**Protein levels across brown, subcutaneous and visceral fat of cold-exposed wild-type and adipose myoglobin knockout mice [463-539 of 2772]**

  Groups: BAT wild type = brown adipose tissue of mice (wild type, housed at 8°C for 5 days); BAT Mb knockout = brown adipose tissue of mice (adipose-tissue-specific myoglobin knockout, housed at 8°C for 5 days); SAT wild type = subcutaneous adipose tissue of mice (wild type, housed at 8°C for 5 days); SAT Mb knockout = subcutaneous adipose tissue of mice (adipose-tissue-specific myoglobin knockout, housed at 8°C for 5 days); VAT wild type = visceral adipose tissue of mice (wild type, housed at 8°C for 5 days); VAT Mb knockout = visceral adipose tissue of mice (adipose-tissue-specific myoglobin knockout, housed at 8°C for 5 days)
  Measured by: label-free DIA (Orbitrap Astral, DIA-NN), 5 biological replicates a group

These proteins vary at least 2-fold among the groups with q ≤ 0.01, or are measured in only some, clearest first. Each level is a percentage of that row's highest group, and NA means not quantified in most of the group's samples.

  Mrpl14 – Large ribosomal subunit protein uL14m [BAT wild type = 100, BAT Mb knockout = 97, SAT wild type = 16, SAT Mb knockout = 13, VAT wild type = 13, VAT Mb knockout = 16]
  Eral1 – GTPase Era, mitochondrial [BAT wild type = 95, BAT Mb knockout = 100, SAT wild type = 19, SAT Mb knockout = 18, VAT wild type = 16, VAT Mb knockout = 15]
  Gadd45gip1 – Large ribosomal subunit protein mL64 [BAT wild type = 100, BAT Mb knockout = 83, SAT wild type = 15, SAT Mb knockout = 15, VAT wild type = 13, VAT Mb knockout = 14]
  Pgk2 – Phosphoglycerate kinase 2 [BAT wild type = 100, BAT Mb knockout = 81, SAT wild type = 17, SAT Mb knockout = 16, VAT wild type = 12, VAT Mb knockout = 13]
  Rpusd3 – Mitochondrial mRNA pseudouridine synthase Rpusd3 [BAT wild type = 100, BAT Mb knockout = 99, SAT wild type = 15, SAT Mb knockout = 9, VAT wild type = 12, VAT Mb knockout = 13]
  Mrpl37 – Large ribosomal subunit protein mL37 [BAT wild type = 90, BAT Mb knockout = 100, SAT wild type = 20, SAT Mb knockout = 20, VAT wild type = 15, VAT Mb knockout = 17]
  Mrpl13 – Large ribosomal subunit protein uL13m [BAT wild type = 100, BAT Mb knockout = 96, SAT wild type = 19, SAT Mb knockout = 15, VAT wild type = 14, VAT Mb knockout = 14]
  Lars2 – Probable leucine--tRNA ligase, mitochondrial [BAT wild type = 100, BAT Mb knockout = 96, SAT wild type = 22, SAT Mb knockout = 21, VAT wild type = 17, VAT Mb knockout = 19]
  Alas1 – 5-aminolevulinate synthase, non-specific, mitochondrial [BAT wild type = 100, BAT Mb knockout = 100, SAT wild type = 21, SAT Mb knockout = 21, VAT wild type = 14, VAT Mb knockout = 14]
  Acot8 – Acyl-coenzyme A thioesterase 8 [BAT wild type = 90, BAT Mb knockout = 100, SAT wild type = 11, SAT Mb knockout = 11, VAT wild type = 12, VAT Mb knockout = 11]
  Nars2 – Asparaginyl-tRNA synthetase [BAT wild type = 100, BAT Mb knockout = 96, SAT wild type = 21, SAT Mb knockout = 16, VAT wild type = 16, VAT Mb knockout = 17]
  Mrps6 – Small ribosomal subunit protein bS6m [BAT wild type = 100, BAT Mb knockout = 94, SAT wild type = 19, SAT Mb knockout = 17, VAT wild type = 17, VAT Mb knockout = 14]
  Surf1 – Surfeit locus protein 1 [BAT wild type = 100, BAT Mb knockout = 89, SAT wild type = 24, SAT Mb knockout = 20, VAT wild type = 18, VAT Mb knockout = 17]
  Mrps16 – Small ribosomal subunit protein bS16m [BAT wild type = 100, BAT Mb knockout = 96, SAT wild type = 21, SAT Mb knockout = 19, VAT wild type = 15, VAT Mb knockout = 16]
  Dhcr7 – 7-dehydrocholesterol reductase [BAT wild type = 10, BAT Mb knockout = 12, SAT wild type = 62, SAT Mb knockout = 77, VAT wild type = 69, VAT Mb knockout = 100]
  Slc25a26 – Mitochondrial S-adenosylmethionine carrier protein [BAT wild type = 79, BAT Mb knockout = 100, SAT wild type = 14, SAT Mb knockout = 15, VAT wild type = 12, VAT Mb knockout = 10]
  Mrm3 – rRNA methyltransferase 3, mitochondrial [BAT wild type = 99, BAT Mb knockout = 100, SAT wild type = 10, SAT Mb knockout = 9, VAT wild type = 8, VAT Mb knockout = 7]
  Mrps21 – Small ribosomal subunit protein bS21m [BAT wild type = 80, BAT Mb knockout = 100, SAT wild type = 14, SAT Mb knockout = 9, VAT wild type = 12, VAT Mb knockout = 14]
  Nid2 – Nidogen-2 [BAT wild type = 18, BAT Mb knockout = 15, SAT wild type = 94, SAT Mb knockout = 93, VAT wild type = 94, VAT Mb knockout = 100]
  Dclk1 – Serine/threonine-protein kinase DCLK1 [BAT wild type = 11, BAT Mb knockout = 7, SAT wild type = 32, SAT Mb knockout = 37, VAT wild type = 90, VAT Mb knockout = 100]
  Mrpl10 – Large ribosomal subunit protein uL10m [BAT wild type = 83, BAT Mb knockout = 100, SAT wild type = 21, SAT Mb knockout = 19, VAT wild type = 16, VAT Mb knockout = 15]
  Opa1 – Dynamin-like GTPase OPA1, mitochondrial [BAT wild type = 100, BAT Mb knockout = 88, SAT wild type = 23, SAT Mb knockout = 21, VAT wild type = 18, VAT Mb knockout = 19]
  Sco2 – Protein SCO2 homolog, mitochondrial [BAT wild type = 100, BAT Mb knockout = 80, SAT wild type = 19, SAT Mb knockout = 16, VAT wild type = 17, VAT Mb knockout = 18]
  Amacr – Alpha-methylacyl-CoA racemase [BAT wild type = 100, BAT Mb knockout = 81, SAT wild type = 13, SAT Mb knockout = 12, VAT wild type = 12, VAT Mb knockout = 11]
  Rhot2 – Mitochondrial Rho GTPase 2 [BAT wild type = 100, BAT Mb knockout = 100, SAT wild type = 20, SAT Mb knockout = 21, VAT wild type = 17, VAT Mb knockout = 17]
  Cyp2e1 – Cytochrome P450 2E1 [BAT wild type = 10, BAT Mb knockout = 4, SAT wild type = 100, SAT Mb knockout = 67, VAT wild type = 47, VAT Mb knockout = 67]
  Dpt – Dermatopontin [BAT wild type = 12, BAT Mb knockout = 9, SAT wild type = 100, SAT Mb knockout = 85, VAT wild type = 39, VAT Mb knockout = 49]
  Hmgcs2 – Hydroxymethylglutaryl-CoA synthase, mitochondrial [BAT wild type = 8, BAT Mb knockout = 7, SAT wild type = 100, SAT Mb knockout = 63, VAT wild type = 54, VAT Mb knockout = 49]
  Isca2 – Iron-sulfur cluster assembly 2 homolog, mitochondrial [BAT wild type = 100, BAT Mb knockout = 96, SAT wild type = 20, SAT Mb knockout = 16, VAT wild type = 18, VAT Mb knockout = 9]
  Ca3 – Carbonic anhydrase 3 [BAT wild type = 13, BAT Mb knockout = 11, SAT wild type = 100, SAT Mb knockout = 95, VAT wild type = 62, VAT Mb knockout = 60]
  Iqgap2 – Ras GTPase-activating-like protein IQGAP2 [BAT wild type = 15, BAT Mb knockout = 13, SAT wild type = 62, SAT Mb knockout = 70, VAT wild type = 100, VAT Mb knockout = 92]
  Bsg – Basigin [BAT wild type = 100, BAT Mb knockout = 90, SAT wild type = 18, SAT Mb knockout = 18, VAT wild type = 20, VAT Mb knockout = 16]
  Rars2 – Probable arginine--tRNA ligase, mitochondrial [BAT wild type = 94, BAT Mb knockout = 100, SAT wild type = 21, SAT Mb knockout = 22, VAT wild type = 16, VAT Mb knockout = 16]
  Igsf8 – Immunoglobulin superfamily member 8 [BAT wild type = 16, BAT Mb knockout = 16, SAT wild type = 100, SAT Mb knockout = 97, VAT wild type = 90, VAT Mb knockout = 90]
  Smoc1 – SPARC-related modular calcium-binding protein 1 [BAT wild type = 12, BAT Mb knockout = 12, SAT wild type = 100, SAT Mb knockout = 74, VAT wild type = 82, VAT Mb knockout = 70]
  Dpp4 – Dipeptidyl peptidase 4 [BAT wild type = 8, BAT Mb knockout = 6, SAT wild type = 25, SAT Mb knockout = 45, VAT wild type = 100, VAT Mb knockout = 69]
  Slc25a28 – Mitoferrin-2 [BAT wild type = 99, BAT Mb knockout = 100, SAT wild type = 24, SAT Mb knockout = 16, VAT wild type = 14, VAT Mb knockout = 15]
  Ccdc90b – Coiled-coil domain-containing protein 90B, mitochondrial [BAT wild type = 92, BAT Mb knockout = 100, SAT wild type = 16, SAT Mb knockout = 15, VAT wild type = 16, VAT Mb knockout = 16]
  Efemp1 – EGF-containing fibulin-like extracellular matrix protein 1 [BAT wild type = 12, BAT Mb knockout = 12, SAT wild type = 44, SAT Mb knockout = 47, VAT wild type = 100, VAT Mb knockout = 87]
  Ldhd – Probable D-lactate dehydrogenase, mitochondrial [BAT wild type = 100, BAT Mb knockout = 81, SAT wild type = 20, SAT Mb knockout = 17, VAT wild type = 15, VAT Mb knockout = 15]
  Slc30a9 – Proton-coupled zinc antiporter SLC30A9, mitochondrial [BAT wild type = 100, BAT Mb knockout = 90, SAT wild type = 18, SAT Mb knockout = 20, VAT wild type = 14, VAT Mb knockout = 16]
  Kyat3 – Kynurenine--oxoglutarate transaminase 3 [BAT wild type = 100, BAT Mb knockout = 87, SAT wild type = 19, SAT Mb knockout = 13, VAT wild type = 10, VAT Mb knockout = 13]
  Ptcd2 – Pentatricopeptide repeat-containing protein 2, mitochondrial [BAT wild type = 96, BAT Mb knockout = 100, SAT wild type = 20, SAT Mb knockout = 15, VAT wild type = 16, VAT Mb knockout = 16]
  Hdhd3 – Haloacid dehalogenase-like hydrolase domain-containing protein 3 [BAT wild type = 100, BAT Mb knockout = 85, SAT wild type = 20, SAT Mb knockout = 22, VAT wild type = 16, VAT Mb knockout = 18]
  Mrpl22 – Large ribosomal subunit protein uL22m [BAT wild type = 100, BAT Mb knockout = 99, SAT wild type = 21, SAT Mb knockout = 17, VAT wild type = 14, VAT Mb knockout = 15]
  Timm50 – Mitochondrial import inner membrane translocase subunit TIM50 [BAT wild type = 97, BAT Mb knockout = 100, SAT wild type = 21, SAT Mb knockout = 18, VAT wild type = 18, VAT Mb knockout = 17]
  Lyrm2 – LYR motif-containing protein 2 [BAT wild type = 98, BAT Mb knockout = 100, SAT wild type = 14, SAT Mb knockout = 14, VAT wild type = 18, VAT Mb knockout = 16]
  Mrpl20 – Large ribosomal subunit protein bL20m [BAT wild type = 91, BAT Mb knockout = 100, SAT wild type = 15, SAT Mb knockout = 15, VAT wild type = 15, VAT Mb knockout = 14]
  Mrpl46 – Large ribosomal subunit protein mL46 [BAT wild type = 96, BAT Mb knockout = 100, SAT wild type = 22, SAT Mb knockout = 23, VAT wild type = 20, VAT Mb knockout = 17]
  Pdk4 – [Pyruvate dehydrogenase (acetyl-transferring)] kinase isozyme 4, mitochondrial [BAT wild type = 97, BAT Mb knockout = 100, SAT wild type = 22, SAT Mb knockout = 12, VAT wild type = 13, VAT Mb knockout = 9]
  Alpl – Alkaline phosphatase, tissue-nonspecific isozyme [BAT wild type = 100, BAT Mb knockout = 91, SAT wild type = 19, SAT Mb knockout = 19, VAT wild type = 10, VAT Mb knockout = 10]
  Vdac1 – Non-selective voltage-gated ion channel VDAC1 [BAT wild type = 100, BAT Mb knockout = 85, SAT wild type = 21, SAT Mb knockout = 19, VAT wild type = 20, VAT Mb knockout = 21]
  Hspe1 – 10 kDa heat shock protein, mitochondrial [BAT wild type = 84, BAT Mb knockout = 100, SAT wild type = 11, SAT Mb knockout = 11, VAT wild type = 21, VAT Mb knockout = 9]
  Atxn2 – Ataxin-2 [BAT wild type = 100, BAT Mb knockout = 96, SAT wild type = 20, SAT Mb knockout = 18, VAT wild type = 17, VAT Mb knockout = 17]
  Tln2 – Talin-2 [BAT wild type = 20, BAT Mb knockout = 19, SAT wild type = 100, SAT Mb knockout = 88, VAT wild type = 84, VAT Mb knockout = 91]
  Eci2 – Enoyl-CoA delta isomerase 2 [BAT wild type = 100, BAT Mb knockout = 87, SAT wild type = 22, SAT Mb knockout = 21, VAT wild type = 16, VAT Mb knockout = 19]
  Sirt5 – NAD-dependent protein deacylase sirtuin-5, mitochondrial [BAT wild type = 100, BAT Mb knockout = 95, SAT wild type = 22, SAT Mb knockout = 20, VAT wild type = 19, VAT Mb knockout = 17]
  Synpo2 – Synaptopodin-2 [BAT wild type = 9, BAT Mb knockout = 8, SAT wild type = 100, SAT Mb knockout = 81, VAT wild type = 71, VAT Mb knockout = 75]
  Tmem45b – Transmembrane protein 45B [BAT wild type = 11, BAT Mb knockout = 11, SAT wild type = 100, SAT Mb knockout = 89, VAT wild type = 49, VAT Mb knockout = 72]
  Sncg – Gamma-synuclein [BAT wild type = 8, BAT Mb knockout = 11, SAT wild type = 79, SAT Mb knockout = 68, VAT wild type = 100, VAT Mb knockout = 97]
  Mrpl11 – Large ribosomal subunit protein uL11m [BAT wild type = 100, BAT Mb knockout = 91, SAT wild type = 17, SAT Mb knockout = 14, VAT wild type = 14, VAT Mb knockout = 17]
  Mrpl50 – Large ribosomal subunit protein mL50 [BAT wild type = 100, BAT Mb knockout = 87, SAT wild type = 16, SAT Mb knockout = 14, VAT wild type = 15, VAT Mb knockout = 13]
  Serbp1 – SERPINE1 mRNA-binding protein 1 [BAT wild type = 100, BAT Mb knockout = 93, SAT wild type = 13, SAT Mb knockout = 14, VAT wild type = 30, VAT Mb knockout = 20]
  Mrpl43 – Large ribosomal subunit protein mL43 [BAT wild type = 100, BAT Mb knockout = 96, SAT wild type = 22, SAT Mb knockout = 15, VAT wild type = 15, VAT Mb knockout = 14]
  Tmem11 – Transmembrane protein 11, mitochondrial [BAT wild type = 100, BAT Mb knockout = 89, SAT wild type = 25, SAT Mb knockout = 21, VAT wild type = 18, VAT Mb knockout = 19]
  Ephb2 – Ephrin type-B receptor 2 [BAT wild type = 18, BAT Mb knockout = 16, SAT wild type = 88, SAT Mb knockout = 88, VAT wild type = 88, VAT Mb knockout = 100]
  Acad8 – Isobutyryl-CoA dehydrogenase, mitochondrial [BAT wild type = 100, BAT Mb knockout = 97, SAT wild type = 25, SAT Mb knockout = 21, VAT wild type = 17, VAT Mb knockout = 19]
  Slc25a36 – Solute carrier family 25 member 36 [BAT wild type = 94, BAT Mb knockout = 100, SAT wild type = 17, SAT Mb knockout = 15, VAT wild type = 14, VAT Mb knockout = 20]
  Nubpl – Iron-sulfur cluster transfer protein NUBPL [BAT wild type = 94, BAT Mb knockout = 100, SAT wild type = 17, SAT Mb knockout = 19, VAT wild type = 18, VAT Mb knockout = 13]
  Ddt – D-dopachrome decarboxylase [BAT wild type = 100, BAT Mb knockout = 97, SAT wild type = 12, SAT Mb knockout = 15, VAT wild type = 10, VAT Mb knockout = 6]
  Cox7c – Cytochrome c oxidase subunit 7C, mitochondrial [BAT wild type = 93, BAT Mb knockout = 100, SAT wild type = 9, SAT Mb knockout = 6, VAT wild type = 11, VAT Mb knockout = 9]
  Uqcc3 – Ubiquinol-cytochrome-c reductase complex assembly factor 3 [BAT wild type = 90, BAT Mb knockout = 100, SAT wild type = 17, SAT Mb knockout = 12, VAT wild type = 13, VAT Mb knockout = 10]
  Mrpl57 – Large ribosomal subunit protein mL63 [BAT wild type = 100, BAT Mb knockout = 91, SAT wild type = 17, SAT Mb knockout = 14, VAT wild type = 15, VAT Mb knockout = 14]
  Timm17b – Mitochondrial import inner membrane translocase subunit Tim17-B [BAT wild type = 99, BAT Mb knockout = 100, SAT wild type = 16, SAT Mb knockout = 19, VAT wild type = 17, VAT Mb knockout = 16]
  Aldh1a1 – Aldehyde dehydrogenase 1A1 [BAT wild type = 16, BAT Mb knockout = 13, SAT wild type = 100, SAT Mb knockout = 93, VAT wild type = 93, VAT Mb knockout = 80]
  Mt-Cyb – Cytochrome b [BAT wild type = 100, BAT Mb knockout = 99, SAT wild type = 15, SAT Mb knockout = 7, VAT wild type = 8, VAT Mb knockout = 14]
  Trmt10c – tRNA methyltransferase 10 homolog C [BAT wild type = 96, BAT Mb knockout = 100, SAT wild type = 22, SAT Mb knockout = 18, VAT wild type = 17, VAT Mb knockout = 18]